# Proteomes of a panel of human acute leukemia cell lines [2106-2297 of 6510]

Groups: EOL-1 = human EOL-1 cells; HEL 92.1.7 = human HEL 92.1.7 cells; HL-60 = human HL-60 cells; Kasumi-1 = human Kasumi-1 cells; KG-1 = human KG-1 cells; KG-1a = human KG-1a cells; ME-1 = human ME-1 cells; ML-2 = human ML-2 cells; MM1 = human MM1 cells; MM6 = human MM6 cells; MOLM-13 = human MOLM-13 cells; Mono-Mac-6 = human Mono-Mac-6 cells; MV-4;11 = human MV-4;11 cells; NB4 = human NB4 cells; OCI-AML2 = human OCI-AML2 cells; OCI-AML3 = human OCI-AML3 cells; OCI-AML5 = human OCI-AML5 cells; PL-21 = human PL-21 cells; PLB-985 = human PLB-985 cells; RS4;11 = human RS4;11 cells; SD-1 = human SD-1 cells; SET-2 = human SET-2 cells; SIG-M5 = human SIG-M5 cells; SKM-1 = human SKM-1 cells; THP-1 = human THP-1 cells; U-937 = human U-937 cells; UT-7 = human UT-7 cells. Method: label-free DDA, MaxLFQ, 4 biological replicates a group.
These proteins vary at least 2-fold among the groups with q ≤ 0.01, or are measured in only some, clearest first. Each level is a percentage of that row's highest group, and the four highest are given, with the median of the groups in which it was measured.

| Gene | Protein name | Levels |
| --- | --- | --- |
| AURKB | Aurora kinase B | RS4;11 (100), UT-7 (83), ML-2 (82), SKM-1 (81), median of 27 (64) |
| JPT1 | Jupiter microtubule associated homolog 1 | OCI-AML3 (100), Kasumi-1 (90), SIG-M5 (70), KG-1a (69), median of 27 (40) |
| SDHB | Succinate dehydrogenase [ubiquinone] iron-sulfur subunit, mitochondrial | SET-2 (100), HL-60 (92), OCI-AML3 (68), MV-4;11 (68), median of 27 (45) |
| ARPC5L | Actin-related protein 2/3 complex subunit 5-like protein | Mono-Mac-6 (100), SD-1 (97), MM6 (91), KG-1a (83), median of 27 (49) |
| SDF2 | Stromal cell-derived factor 2 | HL-60 (100), SET-2 (98), NB4 (77), THP-1 (77), median of 27 (42) |
| SRSF9 | Serine/arginine-rich splicing factor 9 | NB4 (100), OCI-AML2 (68), Kasumi-1 (64), ML-2 (59), median of 27 (48) |
| RPS6KA1 | Ribosomal protein S6 kinase alpha-1 | SKM-1 (100), MOLM-13 (88), U-937 (83), MV-4;11 (81), median of 27 (65) |
| NDUFA11 | NADH dehydrogenase [ubiquinone] 1 alpha subcomplex subunit 11 | HL-60 (100), MOLM-13 (85), MV-4;11 (83), EOL-1 (75), median of 27 (37) |
| LASP1 | LIM and SH3 domain protein 1 | NB4 (100), OCI-AML3 (84), UT-7 (83), THP-1 (81), median of 27 (59) |
| TBCD | Tubulin-specific chaperone D | Kasumi-1 (100), MM6 (63), OCI-AML2 (60), THP-1 (60), median of 27 (43) |
| SEC23A | Protein transport protein Sec23A | KG-1a (100), RS4;11 (89), NB4 (76), Mono-Mac-6 (76), median of 27 (52) |
| PMVK | Phosphomevalonate kinase | SD-1 (100), SKM-1 (98), PL-21 (86), U-937 (68), median of 27 (45) |
| CLPTM1 | Putative lipid scramblase CLPTM1 | KG-1a (100), SET-2 (88), HL-60 (88), UT-7 (86), median of 27 (48) |
| BRD1 | Bromodomain-containing protein 1 | THP-1 (100), RS4;11 (75), ML-2 (73), EOL-1 (70), median of 27 (45) |
| UQCRQ | Cytochrome b-c1 complex subunit 8 | MOLM-13 (100), MV-4;11 (96), HL-60 (90), EOL-1 (76), median of 27 (55) |
| TBC1D10B | TBC1 domain family member 10B | SKM-1 (100), OCI-AML3 (76), MM6 (69), MM1 (60), median of 27 (37) |
| MRPL20 | Large ribosomal subunit protein bL20m | HL-60 (100), PLB-985 (53), SD-1 (50), ME-1 (47), median of 27 (34) |
| ACYP1 | Acylphosphatase-1 | ME-1 (100), HEL 92.1.7 (93), UT-7 (83), OCI-AML2 (80), median of 27 (45) |
| JUP | Junction plakoglobin | SET-2 (100), UT-7 (56), KG-1a (49), NB4 (14), median of 11 (7) |
| RRP12 | RRP12-like protein | Kasumi-1 (100), SKM-1 (92), KG-1 (84), HL-60 (81), median of 27 (55) |
| GSR | Glutathione reductase, mitochondrial | RS4;11 (100), PL-21 (97), MOLM-13 (83), U-937 (76), median of 27 (51) |
| ENTPD1 | Ectonucleoside triphosphate diphosphohydrolase 1 | SD-1 (100), HL-60 (1), OCI-AML2 (<1), SKM-1 (<1) |
| RRM2B | Ribonucleoside-diphosphate reductase subunit M2 B | MOLM-13 (100), MV-4;11 (87), OCI-AML5 (86), EOL-1 (80), median of 23 (48) |
| HSD17B10 | 3-hydroxyacyl-CoA dehydrogenase type-2 | HL-60 (100), U-937 (86), PL-21 (75), SIG-M5 (75), median of 27 (48) |
| DBNL | Drebrin-like protein | MM1 (100), OCI-AML3 (83), MV-4;11 (83), OCI-AML2 (83), median of 27 (59) |
| NDRG2 | Protein NDRG2 | OCI-AML2 (100), MOLM-13 (41), THP-1 (16), SET-2 (15), median of 11 (13) |
| MGAT2 | Alpha-1,6-mannosyl-glycoprotein 2-beta-N-acetylglucosaminyltransferase | HL-60 (100), ML-2 (65), MOLM-13 (59), MM6 (58), median of 27 (40) |
| INSR | Insulin receptor | RS4;11 (100), MOLM-13 (87), EOL-1 (78), HL-60 (78), median of 22 (46) |
| DCP1B | mRNA-decapping enzyme 1B | RS4;11 (100), ML-2 (95), PL-21 (91), OCI-AML3 (86), median of 27 (54) |
| HADH | Hydroxyacyl-coenzyme A dehydrogenase, mitochondrial | HL-60 (100), KG-1a (91), Kasumi-1 (84), ML-2 (66), median of 27 (46) |
| NUDT7 | Peroxisomal coenzyme A diphosphatase NUDT7 | MM1 (100), ML-2 (44), MOLM-13 (41), OCI-AML2 (32), median of 9 (27) |
| CDV3 | Protein CDV3 homolog | SD-1 (100), NB4 (91), SET-2 (85), PL-21 (82), median of 27 (69) |
| CMPK1 | UMP-CMP kinase | SET-2 (100), MV-4;11 (74), UT-7 (67), HEL 92.1.7 (66), median of 27 (32) |
| SETD7 | Histone-lysine N-methyltransferase SETD7 | PL-21 (100), MOLM-13 (66), ML-2 (62), OCI-AML2 (58), median of 24 (36) |
| GLG1 | Golgi apparatus protein 1 | SKM-1 (100), OCI-AML3 (95), PL-21 (88), MM1 (87), median of 27 (72) |
| MRPL13 | Large ribosomal subunit protein uL13m | HL-60 (100), PLB-985 (56), SD-1 (55), ME-1 (47), median of 27 (36) |
| MRRF | Ribosome-recycling factor, mitochondrial | HL-60 (100), SD-1 (91), OCI-AML5 (76), SKM-1 (76), median of 27 (46) |
| CKS1B | Cyclin-dependent kinases regulatory subunit 1 | RS4;11 (100), PL-21 (82), PLB-985 (79), OCI-AML3 (76), median of 27 (53) |
| SLC43A1 | Large neutral amino acids transporter small subunit 3 | KG-1a (100), HL-60 (83), MM1 (64), PLB-985 (60), median of 21 (49) |
| JPT2 | Jupiter microtubule associated homolog 2 | UT-7 (100), SD-1 (96), KG-1a (91), RS4;11 (81), median of 27 (55) |
| APOOL | MICOS complex subunit MIC27 | HL-60 (100), U-937 (75), Mono-Mac-6 (67), MM1 (63), median of 27 (44) |
| IL17RA | Interleukin-17 receptor A | OCI-AML2 (100), THP-1 (89), KG-1a (75), Mono-Mac-6 (68), median of 23 (52) |
| CHCHD7 | Coiled-coil-helix-coiled-coil-helix domain-containing protein 7 | PL-21 (100), OCI-AML3 (75), OCI-AML5 (47), RS4;11 (28), median of 18 (18) |
| FKBP1A | Peptidyl-prolyl cis-trans isomerase FKBP1A | NB4 (100), Kasumi-1 (97), KG-1 (94), SET-2 (92), median of 27 (68) |
| TTC28 | Tetratricopeptide repeat protein 28 | MV-4;11 (100), RS4;11 (11), MM1 (11), Kasumi-1 (9), median of 15 (5) |
| SMARCC1 | SWI/SNF complex subunit SMARCC1 | THP-1 (100), EOL-1 (86), KG-1a (81), U-937 (78), median of 27 (68) |
| CNDP2 | Cytosolic non-specific dipeptidase | MM1 (100), OCI-AML3 (85), MM6 (71), Mono-Mac-6 (68), median of 27 (44) |
| RCOR1 | REST corepressor 1 | HEL 92.1.7 (100), THP-1 (97), SET-2 (97), ML-2 (93), median of 27 (63) |
| MRPS5 | Small ribosomal subunit protein uS5m | HL-60 (100), PLB-985 (63), ME-1 (56), ML-2 (55), median of 27 (43) |
| AHSA1 | Activator of 90 kDa heat shock protein ATPase homolog 1 | RS4;11 (100), KG-1a (82), KG-1 (69), MM6 (69), median of 27 (55) |
| SAMM50 | Sorting and assembly machinery component 50 homolog | HL-60 (100), SKM-1 (57), ME-1 (53), Kasumi-1 (52), median of 27 (42) |
| HPGDS | Hematopoietic prostaglandin D synthase | KG-1a (100), KG-1 (50), UT-7 (43), ME-1 (11), median of 5 (43) |
| TIPIN | TIMELESS-interacting protein | RS4;11 (100), ML-2 (95), U-937 (90), SIG-M5 (76), median of 26 (49) |
| CCNB1 | G2/mitotic-specific cyclin-B1 | U-937 (100), UT-7 (95), KG-1 (95), SD-1 (81), median of 26 (53) |
| UQCR10 | Cytochrome b-c1 complex subunit 9 | MOLM-13 (100), HL-60 (94), KG-1 (76), ML-2 (69), median of 27 (52) |
| IRGQ | Immunity-related GTPase family Q protein | MV-4;11 (100), EOL-1 (98), OCI-AML2 (91), RS4;11 (90), median of 27 (56) |
| MSTO1 | Protein misato homolog 1 | PLB-985 (100), SD-1 (95), SIG-M5 (84), PL-21 (77), median of 27 (52) |
| CDKAL1 | Threonylcarbamoyladenosine tRNA methylthiotransferase | KG-1 (100), HEL 92.1.7 (82), MM6 (61), OCI-AML5 (56), median of 27 (44) |
| PSAP | Prosaposin | SET-2 (100), HL-60 (88), MOLM-13 (83), THP-1 (65), median of 27 (42) |
| DUT | Deoxyuridine 5'-triphosphate nucleotidohydrolase, mitochondrial | U-937 (100), OCI-AML2 (80), KG-1 (71), KG-1a (66), median of 27 (52) |
| RBMS1 | RNA-binding motif, single-stranded-interacting protein 1 | U-937 (100), SET-2 (90), KG-1a (89), HEL 92.1.7 (87), median of 27 (44) |
| GTF3C5 | General transcription factor 3C polypeptide 5 | PLB-985 (100), HL-60 (87), THP-1 (86), OCI-AML2 (79), median of 27 (41) |
| MRPS24 | Small ribosomal subunit protein uS3m | HL-60 (100), SD-1 (73), PLB-985 (61), ME-1 (57), median of 27 (42) |
| RABGAP1 | Rab GTPase-activating protein 1 | UT-7 (100), SKM-1 (89), OCI-AML3 (88), SET-2 (79), median of 27 (47) |
| MRPL19 | Large ribosomal subunit protein bL19m | HL-60 (100), PLB-985 (64), SIG-M5 (60), SD-1 (57), median of 27 (40) |
| CLIC4 | Chloride intracellular channel protein 4 | RS4;11 (100), SD-1 (98), EOL-1 (90), MOLM-13 (88), median of 27 (42) |
| ARHGEF6 | Rho guanine nucleotide exchange factor 6 | OCI-AML2 (100), ME-1 (99), Kasumi-1 (94), RS4;11 (76), median of 27 (68) |
| SEC63 | Translocation protein SEC63 homolog | HL-60 (100), MOLM-13 (63), THP-1 (61), UT-7 (58), median of 27 (39) |
| IKZF1 | DNA-binding protein Ikaros | OCI-AML2 (100), NB4 (87), U-937 (84), RS4;11 (80), median of 27 (51) |
| SCFD2 | Sec1 family domain-containing protein 2 | ME-1 (100), Kasumi-1 (72), HEL 92.1.7 (69), SET-2 (62), median of 27 (39) |
| TMUB1 | Transmembrane and ubiquitin-like domain-containing protein 1 | MM6 (100), MM1 (97), PL-21 (86), SD-1 (78), median of 27 (51) |
| PHPT1 | 14 kDa phosphohistidine phosphatase | OCI-AML3 (100), SIG-M5 (73), PLB-985 (72), SD-1 (71), median of 27 (51) |
| ALG1 | Chitobiosyldiphosphodolichol beta-mannosyltransferase | HL-60 (100), PLB-985 (65), ME-1 (60), ML-2 (55), median of 27 (39) |
| CMTR1 | Cap-specific mRNA (nucleoside-2'-O-)-methyltransferase 1 | KG-1 (100), NB4 (99), EOL-1 (92), ME-1 (85), median of 27 (63) |
| INF2 | Inverted formin-2 | KG-1a (100), RS4;11 (92), MM1 (90), U-937 (87), median of 27 (43) |
| RPL38 | Large ribosomal subunit protein eL38 | SD-1 (100), OCI-AML5 (77), HEL 92.1.7 (69), KG-1a (62), median of 27 (53) |
| SIGMAR1 | Sigma non-opioid intracellular receptor 1 | HL-60 (100), MM1 (75), SKM-1 (53), PLB-985 (51), median of 23 (31) |
| URB1 | Nucleolar pre-ribosomal-associated protein 1 | HL-60 (100), Kasumi-1 (58), PLB-985 (53), ML-2 (52), median of 27 (36) |
| DDOST | Dolichyl-diphosphooligosaccharide--protein glycosyltransferase 48 kDa subunit | HL-60 (100), ME-1 (77), THP-1 (71), Mono-Mac-6 (66), median of 27 (51) |
| CPSF7 | Cleavage and polyadenylation specificity factor subunit 7 | KG-1a (100), NB4 (47), RS4;11 (46), SKM-1 (44), median of 27 (36) |
| PDIA6 | Protein disulfide-isomerase A6 | HL-60 (100), ME-1 (97), THP-1 (92), MM6 (72), median of 27 (50) |
| RFT1 | Man(5)GlcNAc(2)-PP-dolichol translocation protein RFT1 | ML-2 (100), HL-60 (100), MM6 (71), PL-21 (70), median of 27 (52) |
| PRUNE1 | Exopolyphosphatase PRUNE1 | SET-2 (100), UT-7 (98), HEL 92.1.7 (72), RS4;11 (58), median of 27 (37) |
| PDCD2 | Programmed cell death protein 2 | UT-7 (100), HL-60 (93), PLB-985 (90), THP-1 (90), median of 26 (59) |
| HELZ | Probable helicase with zinc finger domain | OCI-AML3 (100), Kasumi-1 (85), SIG-M5 (77), THP-1 (73), median of 27 (51) |
| PCIF1 | mRNA (2'-O-methyladenosine-N(6)-)-methyltransferase | PL-21 (100), ML-2 (80), ME-1 (65), RS4;11 (64), median of 27 (40) |
| MRPL15 | Large ribosomal subunit protein uL15m | HL-60 (100), PLB-985 (66), ME-1 (63), SD-1 (58), median of 27 (44) |
| MTIF2 | Translation initiation factor IF-2, mitochondrial | HL-60 (100), ME-1 (56), SIG-M5 (50), MM6 (46), median of 27 (40) |
| TRIT1 | tRNA dimethylallyltransferase | THP-1 (100), SET-2 (87), HL-60 (72), UT-7 (64), median of 26 (37) |
| COX7A2 | Cytochrome c oxidase subunit 7A2, mitochondrial | MOLM-13 (100), SD-1 (92), EOL-1 (78), HL-60 (76), median of 27 (48) |
| JMJD6 | Bifunctional arginine demethylase and lysyl-hydroxylase JMJD6 | MM6 (100), Mono-Mac-6 (83), UT-7 (80), RS4;11 (74), median of 27 (56) |
| COG7 | Conserved oligomeric Golgi complex subunit 7 | HL-60 (100), PL-21 (87), ML-2 (86), PLB-985 (76), median of 27 (55) |
| HABP2 | Factor VII-activating protease | HL-60 (100), Kasumi-1 (73), ME-1 (60), ML-2 (59), median of 18 (29) |
| SLC12A7 | Solute carrier family 12 member 7 | KG-1a (100), KG-1 (52), RS4;11 (30), ME-1 (23), median of 12 (11) |
| SYNRG | Synergin gamma | SD-1 (100), MM1 (68), KG-1a (65), SKM-1 (63), median of 27 (48) |
| CEBPD | CCAAT/enhancer-binding protein delta | OCI-AML2 (100), OCI-AML5 (53), SIG-M5 (51), Mono-Mac-6 (40), median of 13 (25) |
| GSTO1 | Glutathione S-transferase omega-1 | Kasumi-1 (100), SET-2 (89), SKM-1 (84), MM6 (78), median of 27 (56) |
| MRPS35 | Small ribosomal subunit protein mS35 | HL-60 (100), KG-1 (60), PLB-985 (58), OCI-AML5 (58), median of 27 (39) |
| MICU2 | Calcium uptake protein 2, mitochondrial | OCI-AML3 (100), MM1 (93), PL-21 (80), SET-2 (71), median of 26 (43) |
| NAPG | Gamma-soluble NSF attachment protein | UT-7 (100), OCI-AML3 (76), MM1 (73), Mono-Mac-6 (69), median of 27 (50) |
| Q6ZSR9 | Uncharacterized protein FLJ45252 | Mono-Mac-6 (100), MM6 (94), PL-21 (89), MM1 (73), median of 20 (48) |
| LSM6 | U6 snRNA-associated Sm-like protein LSm6 | SKM-1 (100), PL-21 (85), EOL-1 (77), ME-1 (72), median of 27 (44) |
| TMED1 | Transmembrane emp24 domain-containing protein 1 | SET-2 (100), UT-7 (94), ME-1 (88), HL-60 (88), median of 27 (40) |
| APOBEC3B | DNA dC->dU-editing enzyme APOBEC-3B | U-937 (100), PLB-985 (82), HL-60 (75), SD-1 (73), median of 16 (40) |
| DDX10 | Probable ATP-dependent RNA helicase DDX10 | ME-1 (100), KG-1a (78), PLB-985 (75), HEL 92.1.7 (65), median of 27 (49) |
| STX8 | Syntaxin-8 | SD-1 (100), SET-2 (97), OCI-AML2 (93), OCI-AML5 (80), median of 27 (60) |
| IBA57 | Iron-sulfur cluster assembly factor IBA57, mitochondrial | HL-60 (100), ME-1 (86), OCI-AML3 (59), OCI-AML2 (57), median of 26 (39) |
| SCYL2 | SCY1-like protein 2 | UT-7 (100), SET-2 (97), HEL 92.1.7 (80), ML-2 (68), median of 27 (48) |
| ITGA4 | Integrin alpha-4 | U-937 (100), OCI-AML5 (93), HEL 92.1.7 (75), ML-2 (75), median of 27 (50) |
| CDCA8 | Borealin | RS4;11 (100), HEL 92.1.7 (88), PL-21 (82), SD-1 (78), median of 27 (51) |
| RAP1GDS1 | Rap1 GTPase-GDP dissociation stimulator 1 | MM1 (100), PL-21 (82), ME-1 (78), SKM-1 (75), median of 27 (59) |
| HSPA4 | Heat shock 70 kDa protein 4 | SIG-M5 (100), HEL 92.1.7 (78), RS4;11 (76), OCI-AML3 (71), median of 27 (62) |
| MYG1 | MYG1 exonuclease | UT-7 (100), SD-1 (73), ML-2 (72), SET-2 (69), median of 27 (50) |
| LRRC47 | Leucine-rich repeat-containing protein 47 | UT-7 (100), KG-1 (82), HEL 92.1.7 (79), Kasumi-1 (74), median of 27 (59) |
| PPCDC | Phosphopantothenoylcysteine decarboxylase | SD-1 (100), KG-1a (99), HEL 92.1.7 (94), ME-1 (80), median of 27 (37) |
| RAB11A | Ras-related protein Rab-11A | SET-2 (100), HEL 92.1.7 (61), UT-7 (60), ME-1 (59), median of 27 (41) |
| MAPKAPK2 | MAP kinase-activated protein kinase 2 | SIG-M5 (100), OCI-AML2 (77), MM6 (73), SKM-1 (71), median of 27 (46) |
| WDR76 | WD repeat-containing protein 76 | U-937 (100), THP-1 (95), RS4;11 (92), ML-2 (87), median of 27 (41) |
| RECQL | ATP-dependent DNA helicase Q1 | NB4 (100), ML-2 (91), PL-21 (74), SD-1 (67), median of 27 (44) |
| PKN1 | Serine/threonine-protein kinase N1 | UT-7 (100), KG-1a (86), HEL 92.1.7 (82), SKM-1 (71), median of 27 (45) |
| SHMT1 | Serine hydroxymethyltransferase, cytosolic | U-937 (100), OCI-AML3 (88), RS4;11 (87), SKM-1 (84), median of 27 (51) |
| YIPF5 | Protein YIPF5 | RS4;11 (100), MOLM-13 (97), ML-2 (90), PLB-985 (79), median of 27 (56) |
| LDAH | Lipid droplet-associated hydrolase | HEL 92.1.7 (100), MM1 (89), MM6 (88), KG-1 (82), median of 27 (62) |
| ATM | Serine-protein kinase ATM | MOLM-13 (100), ME-1 (79), MV-4;11 (77), OCI-AML3 (72), median of 27 (45) |
| UBAP2 | Ubiquitin-associated protein 2 | NB4 (100), KG-1 (69), OCI-AML2 (61), SD-1 (61), median of 27 (38) |
| AKAP8L | A-kinase anchor protein 8-like | UT-7 (100), SET-2 (78), PL-21 (72), HEL 92.1.7 (72), median of 27 (59) |
| INS/INS-IGF2 | Insulin | Mono-Mac-6 (100), MM6 (2) |
| TRMT1 | tRNA (guanine(26)-N(2))-dimethyltransferase | UT-7 (100), SET-2 (79), KG-1a (64), OCI-AML5 (64), median of 27 (45) |
| AUP1 | Lipid droplet-regulating VLDL assembly factor AUP1 | HEL 92.1.7 (100), HL-60 (67), SET-2 (63), PLB-985 (59), median of 27 (39) |
| CHMP1A | Charged multivesicular body protein 1a | NB4 (100), KG-1 (92), SET-2 (91), MM1 (83), median of 27 (57) |
| VAPA | Vesicle-associated membrane protein-associated protein A | SET-2 (100), MM1 (86), UT-7 (84), HEL 92.1.7 (79), median of 27 (48) |
| ATG4B | Cysteine protease ATG4B | THP-1 (100), KG-1a (94), KG-1 (83), RS4;11 (80), median of 27 (55) |
| BAZ1A | Bromodomain adjacent to zinc finger domain protein 1A | OCI-AML2 (100), OCI-AML3 (96), MM6 (96), THP-1 (90), median of 27 (47) |
| GART | Trifunctional purine biosynthetic protein adenosine-3 | UT-7 (100), HEL 92.1.7 (95), SET-2 (54), SIG-M5 (45), median of 27 (30) |
| CTNNBL1 | Beta-catenin-like protein 1 | SET-2 (100), UT-7 (92), HEL 92.1.7 (57), ME-1 (57), median of 27 (38) |
| REXO4 | RNA exonuclease 4 | PLB-985 (100), MM6 (65), HL-60 (61), UT-7 (59), median of 27 (41) |
| DNAJB11 | DnaJ homolog subfamily B member 11 | HL-60 (100), MM1 (69), THP-1 (66), Kasumi-1 (61), median of 27 (45) |
| TBCA | Tubulin-specific chaperone A | UT-7 (100), KG-1a (96), OCI-AML5 (93), PL-21 (92), median of 27 (77) |
| TBL2 | Transducin beta-like protein 2 | MV-4;11 (100), HL-60 (99), ML-2 (93), NB4 (90), median of 27 (61) |
| TRADD | Tumor necrosis factor receptor type 1-associated DEATH domain protein | SD-1 (100), MM1 (80), MV-4;11 (74), SKM-1 (72), median of 27 (42) |
| ERI3 | ERI1 exoribonuclease 3 | U-937 (100), HEL 92.1.7 (100), RS4;11 (96), ME-1 (95), median of 27 (55) |
| PRKAR2A | cAMP-dependent protein kinase type II-alpha regulatory subunit | Mono-Mac-6 (100), ME-1 (92), MM1 (81), MM6 (77), median of 26 (53) |
| HSDL2 | Hydroxysteroid dehydrogenase-like protein 2 | HL-60 (100), MM1 (98), Mono-Mac-6 (94), OCI-AML3 (92), median of 27 (58) |
| SUMO1 | Small ubiquitin-related modifier 1 | SET-2 (100), SIG-M5 (90), SKM-1 (83), MM6 (79), median of 27 (59) |
| CAPN1 | Calpain-1 catalytic subunit | SET-2 (100), KG-1a (85), ME-1 (63), HEL 92.1.7 (56), median of 27 (40) |
| PPP2R2A | Serine/threonine-protein phosphatase 2A 55 kDa regulatory subunit B alpha isoform | MOLM-13 (100), U-937 (100), MV-4;11 (87), OCI-AML3 (80), median of 27 (54) |
| HSBP1 | Heat shock factor-binding protein 1 | PL-21 (100), ML-2 (92), NB4 (89), KG-1 (75), median of 27 (55) |
| TSC22D4 | TSC22 domain family protein 4 | NB4 (100), RS4;11 (98), UT-7 (85), OCI-AML3 (56), median of 27 (43) |
| SUB1 | Activated RNA polymerase II transcriptional coactivator p15 | SD-1 (100), NB4 (69), MOLM-13 (63), PL-21 (62), median of 27 (39) |
| HP1BP3 | Heterochromatin protein 1-binding protein 3 | SET-2 (100), Kasumi-1 (83), KG-1a (68), THP-1 (67), median of 27 (43) |
| NCK1 | SH2/SH3 adapter protein NCK1 | ME-1 (100), KG-1a (87), OCI-AML3 (82), SET-2 (80), median of 27 (59) |
| LMNB1 | Lamin-B1 | MOLM-13 (100), MV-4;11 (88), OCI-AML2 (85), SIG-M5 (83), median of 27 (58) |
| PCNA | Proliferating cell nuclear antigen | PL-21 (100), U-937 (77), NB4 (75), RS4;11 (74), median of 27 (52) |
| CCDC97 | Coiled-coil domain-containing protein 97 | Mono-Mac-6 (100), MM6 (94), ML-2 (78), RS4;11 (65), median of 27 (40) |
| KIF21A | Kinesin-like protein KIF21A | SD-1 (100), KG-1a (88), Kasumi-1 (21), OCI-AML5 (20), median of 18 (12) |
| PPIL3 | Peptidyl-prolyl cis-trans isomerase-like 3 | RS4;11 (100), SKM-1 (94), HEL 92.1.7 (71), ML-2 (64), median of 27 (49) |
| NDUFS8 | NADH dehydrogenase [ubiquinone] iron-sulfur protein 8, mitochondrial | HL-60 (100), MOLM-13 (84), SET-2 (61), SIG-M5 (60), median of 27 (39) |
| ABCB7 | Iron-sulfur clusters transporter ABCB7, mitochondrial | HL-60 (100), MM6 (85), Mono-Mac-6 (78), ME-1 (67), median of 27 (45) |
| RAD18 | E3 ubiquitin-protein ligase RAD18 | U-937 (100), KG-1 (69), HEL 92.1.7 (57), RS4;11 (55), median of 27 (37) |
| ATP5ME | ATP synthase F(0) complex subunit e, mitochondrial | HL-60 (100), ME-1 (73), SD-1 (65), MM1 (59), median of 27 (43) |
| NARS1 | Asparagine--tRNA ligase, cytoplasmic | HL-60 (100), ME-1 (90), MM1 (85), KG-1 (77), median of 27 (58) |
| NSDHL | Sterol-4-alpha-carboxylate 3-dehydrogenase, decarboxylating | HL-60 (100), MOLM-13 (86), MV-4;11 (83), U-937 (79), median of 27 (49) |
| COMMD4 | COMM domain-containing protein 4 | SD-1 (100), ML-2 (83), EOL-1 (81), U-937 (80), median of 27 (54) |
| IL18 | Interleukin-18 | ME-1 (100), KG-1a (50), KG-1 (39), HL-60 (29), median of 17 (15) |
| GTPBP10 | GTP-binding protein 10 | HL-60 (100), KG-1 (75), PLB-985 (65), MM6 (60), median of 27 (41) |
| TKT | Transketolase | SKM-1 (100), EOL-1 (87), SIG-M5 (82), OCI-AML5 (81), median of 27 (60) |
| PFN1 | Profilin-1 | SET-2 (100), SD-1 (90), OCI-AML2 (70), HEL 92.1.7 (63), median of 27 (49) |
| VDAC2 | Non-selective voltage-gated ion channel VDAC2 | HL-60 (100), Kasumi-1 (78), NB4 (52), PLB-985 (47), median of 27 (33) |
| IVNS1ABP | Influenza virus NS1A-binding protein | MM6 (100), SKM-1 (75), OCI-AML3 (73), SIG-M5 (56), median of 24 (25) |
| UQCRB | Cytochrome b-c1 complex subunit 7 | HL-60 (100), MOLM-13 (95), SIG-M5 (86), MV-4;11 (85), median of 27 (54) |
| NOC3L | Nucleolar complex protein 3 homolog | Kasumi-1 (100), HL-60 (79), UT-7 (78), PLB-985 (77), median of 27 (55) |
| FOXRED1 | FAD-dependent oxidoreductase domain-containing protein 1 | HEL 92.1.7 (100), KG-1a (86), SIG-M5 (64), KG-1 (59), median of 27 (45) |
| OSTF1 | Osteoclast-stimulating factor 1 | MM1 (100), Mono-Mac-6 (93), MM6 (85), OCI-AML2 (78), median of 27 (45) |
| ALKBH5 | RNA demethylase ALKBH5 | SKM-1 (100), NB4 (98), SET-2 (71), RS4;11 (69), median of 27 (48) |
| SOD1 | Superoxide dismutase [Cu-Zn] | UT-7 (100), Kasumi-1 (89), KG-1a (82), RS4;11 (75), median of 27 (47) |
| SELENOF | Selenoprotein F | MM1 (100), SET-2 (84), Mono-Mac-6 (79), ME-1 (79), median of 27 (48) |
| SEPTIN2 | Septin-2 | KG-1a (100), KG-1 (75), SET-2 (67), MV-4;11 (66), median of 27 (50) |
| ATP6V1G1 | V-type proton ATPase subunit G 1 | Mono-Mac-6 (100), MM1 (78), PL-21 (75), SIG-M5 (69), median of 27 (47) |
| ATP5PF | ATP synthase peripheral stalk subunit F6, mitochondrial | HL-60 (100), OCI-AML2 (74), Kasumi-1 (74), OCI-AML5 (71), median of 27 (46) |
| LAP3 | Cytosol aminopeptidase | EOL-1 (100), OCI-AML5 (87), KG-1a (79), NB4 (78), median of 27 (50) |
| GLUD1 | Glutamate dehydrogenase 1, mitochondrial | HL-60 (100), Kasumi-1 (91), ME-1 (90), MM1 (72), median of 27 (45) |
| FDPS | Farnesyl pyrophosphate synthase | PL-21 (100), PLB-985 (82), MV-4;11 (77), OCI-AML5 (68), median of 27 (50) |
| PAPSS2 | Bifunctional 3'-phosphoadenosine 5'-phosphosulfate synthase 2 | SKM-1 (100), HEL 92.1.7 (100), UT-7 (85), Kasumi-1 (67), median of 11 (60) |
| TMX1 | Thioredoxin-related transmembrane protein 1 | HL-60 (100), KG-1a (82), MM6 (77), Mono-Mac-6 (71), median of 27 (50) |
| CHCHD5 | Coiled-coil-helix-coiled-coil-helix domain-containing protein 5 | SIG-M5 (100), OCI-AML2 (76), MV-4;11 (68), OCI-AML5 (65), median of 22 (34) |
| SPEN | Msx2-interacting protein | OCI-AML3 (100), UT-7 (85), U-937 (78), EOL-1 (76), median of 27 (62) |
| NCAPH | Condensin complex subunit 2 | HEL 92.1.7 (100), U-937 (96), OCI-AML2 (86), ML-2 (85), median of 27 (67) |
| LSM1 | U6 snRNA-associated Sm-like protein LSm1 | KG-1a (100), SET-2 (85), MM1 (77), KG-1 (74), median of 27 (45) |
| MAPRE2 | Microtubule-associated protein RP/EB family member 2 | HEL 92.1.7 (100), ME-1 (94), SET-2 (77), HL-60 (77), median of 27 (50) |
| DDI2 | Protein DDI1 homolog 2 | SET-2 (100), UT-7 (66), HEL 92.1.7 (53), SD-1 (47), median of 27 (38) |
| LRPPRC | Leucine-rich PPR motif-containing protein, mitochondrial | HL-60 (100), SIG-M5 (57), PL-21 (54), ME-1 (51), median of 27 (41) |
| PPWD1 | Peptidylprolyl isomerase domain and WD repeat-containing protein 1 | KG-1a (100), SIG-M5 (97), OCI-AML3 (91), EOL-1 (89), median of 27 (76) |